Title: Phosphorylation sites in whole Caenorhabditis elegans: wild type, smg-1, thoc-5 and smg-1 thoc-5 double mutants

Worm populations of four genotypes were lysed whole, digested, enriched for phosphopeptides and measured label-free. SMG-1 is an ATM/ATR-like kinase that phosphorylates SMG-2/UPF1 to drive nonsense-mediated mRNA decay and prefers S/TQ motifs. THOC-5 is a subunit of the THO complex, which packages and exports nascent mRNA. In THO-deficient worms SMG-1 suppresses non-homologous end-joining, and losing SMG-1 restores this repair.

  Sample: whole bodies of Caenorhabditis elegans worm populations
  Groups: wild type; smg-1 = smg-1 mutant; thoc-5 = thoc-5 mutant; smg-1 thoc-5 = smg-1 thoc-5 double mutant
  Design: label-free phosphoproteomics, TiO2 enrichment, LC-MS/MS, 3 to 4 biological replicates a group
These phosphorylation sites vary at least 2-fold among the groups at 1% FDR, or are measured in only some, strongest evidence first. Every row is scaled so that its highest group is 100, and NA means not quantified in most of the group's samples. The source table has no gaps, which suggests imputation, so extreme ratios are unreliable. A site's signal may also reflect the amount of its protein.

  CELE_T16G12.3 S68, Nuclear receptor corepressor 2 [Q22532]  wild type = <1, smg-1 = 100, thoc-5 = <1, smg-1 thoc-5 = 99
  CELE_T16G12.3 S150, Nuclear receptor corepressor 2 [Q22532]  wild type = <1, smg-1 = 100, thoc-5 = <1, smg-1 thoc-5 = 57
  CELE_T16G12.3 S109, Nuclear receptor corepressor 2 [Q22532]  wild type = 1, smg-1 = 100, thoc-5 = 5, smg-1 thoc-5 = 70
  pgp-13 S719, p-GlycoProtein related [Q19734]  wild type = 52, smg-1 = 1, thoc-5 = 45, smg-1 thoc-5 = 100
  CELE_T16G12.3 S58, Nuclear receptor corepressor 2 [Q22532]  wild type = 1, smg-1 = 92, thoc-5 = 1, smg-1 thoc-5 = 100
  CELE_T16G12.3 S55, Nuclear receptor corepressor 2 [Q22532]  wild type = 1, smg-1 = 98, thoc-5 = 2, smg-1 thoc-5 = 100
  CELE_F32H2.7 T121, Coiled-coil domain-containing protein [O17859]  wild type = 2, smg-1 = 100, thoc-5 = 48, smg-1 thoc-5 = 84
  pgp-13 S711, p-GlycoProtein related [Q19734]  wild type = 100, smg-1 = 4, thoc-5 = 75, smg-1 thoc-5 = 86
  CELE_T16G12.3 T177, Nuclear receptor corepressor 2 [Q22532]  wild type = 4, smg-1 = 56, thoc-5 = 4, smg-1 thoc-5 = 100
  pgp-13 S706, p-GlycoProtein related [Q19734]  wild type = 100, smg-1 = 4, thoc-5 = 82, smg-1 thoc-5 = 81
  pgp-13 S691, p-GlycoProtein related [Q19734]  wild type = 70, smg-1 = 3, thoc-5 = 88, smg-1 thoc-5 = 100
  thoc-2 T1259 and/or S1261, THO Complex (Transcription factor/nuclear export) subunit [Q18033]  wild type = 100, smg-1 = 67, thoc-5 = 10, smg-1 thoc-5 = 59
  CELE_R31.2 S8, ANK_REP_REGION domain-containing protein [Q1NZ17]  wild type = 4, smg-1 = 99, thoc-5 = 100, smg-1 thoc-5 = 31
  pgp-13 S687, p-GlycoProtein related [Q19734]  wild type = 70, smg-1 = 4, thoc-5 = 88, smg-1 thoc-5 = 100
  CELE_T16G12.3 S85, Nuclear receptor corepressor 2 [Q22532]  wild type = 7, smg-1 = 46, thoc-5 = 5, smg-1 thoc-5 = 100
  pgp-6 S579, p-GlycoProtein related [Q1ZXU6]  wild type = 15, smg-1 = 72, thoc-5 = 37, smg-1 thoc-5 = 100
  CELE_Y20F4.4 S325, C2H2-type domain-containing protein [Q95XA7]  wild type = 20, smg-1 = 100, thoc-5 = 14, smg-1 thoc-5 = 84
  CELE_F41B5.1 S65, BED-type domain-containing protein [G4SI18]  wild type = 25, smg-1 = 97, thoc-5 = 13, smg-1 thoc-5 = 100
  pqn-22 S701, Prion-like-(Q/N-rich)-domain-bearing protein [V6CLV0]  wild type = 50, smg-1 = 100, thoc-5 = 17, smg-1 thoc-5 = 90
  ret-1 T1676, Reticulon-like protein [G5ECZ2]  wild type = 19, smg-1 = 17, thoc-5 = 100, smg-1 thoc-5 = 23
  CELE_Y54G2A.26 S481, Histone acetyltransferase [Q9N3A3]  wild type = 100, smg-1 = 31, thoc-5 = 31, smg-1 thoc-5 = 19

Several sites on T16G12.3, a nuclear receptor corepressor 2-like protein, are near the floor in wild type and thoc-5 worms but high in both strains lacking smg-1. Losing nonsense-mediated decay can raise the level of the protein itself, so a phosphosite change need not mean altered kinase activity. The smg-1 allele was recovered from a chemical mutagenesis screen, so strain background mutations may explain some differences, such as the pgp-13 sites that are low only in the smg-1 single mutant.